Intracellular metabolites of wild-type and ridA mutant Salmonella Typhimurium LT2 in minimal medium with isoleucine or glycine

Salmonella enterica serovar Typhimurium LT2 and a ridA null mutant were grown for 16 h in minimal medium, alone or with 1 mM L-isoleucine or 1 mM glycine. Cell pellets were extracted with methanol/water and profiled by 1H NMR. RidA deaminates reactive enamines. Without it, 2-aminoacrylate made by threonine dehydratase (IlvA) builds up and damages pyridoxal 5'-phosphate enzymes, chiefly serine hydroxymethyltransferase (GlyA), which supplies one-carbon units as 5,10-methylenetetrahydrofolate. Isoleucine feedback-inhibits IlvA and so limits 2-aminoacrylate formation, while glycine bypasses the need for GlyA.

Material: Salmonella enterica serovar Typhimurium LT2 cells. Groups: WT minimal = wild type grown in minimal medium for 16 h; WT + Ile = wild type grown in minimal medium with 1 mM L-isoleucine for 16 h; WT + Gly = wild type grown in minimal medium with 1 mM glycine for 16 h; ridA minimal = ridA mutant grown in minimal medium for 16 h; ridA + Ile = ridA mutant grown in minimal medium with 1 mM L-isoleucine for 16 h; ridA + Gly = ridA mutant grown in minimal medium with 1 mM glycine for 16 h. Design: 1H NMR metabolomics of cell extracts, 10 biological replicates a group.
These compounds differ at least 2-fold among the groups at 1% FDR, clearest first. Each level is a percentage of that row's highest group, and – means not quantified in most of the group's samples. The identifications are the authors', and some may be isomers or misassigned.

Metabolite	WT minimal	WT + Ile	WT + Gly	ridA minimal	ridA + Ile	ridA + Gly
Valine	26	15	37	100	15	43
Threonine	34	49	34	100	39	51
Formic acid	74	78	69	22	100	54
Alanine	44	73	65	75	72	100
N-Acetylputrescine	49	46	63	100	36	45
Glutamine	61	53	58	100	50	73

Valine, threonine, N-acetylputrescine and glutamine are highest in the ridA mutant in plain minimal medium, and isoleucine brings valine back down to wild-type levels. Formate, a product of one-carbon metabolism, is lowest in the ridA mutant without supplements and rises when isoleucine or glycine is added. That fits reduced GlyA activity.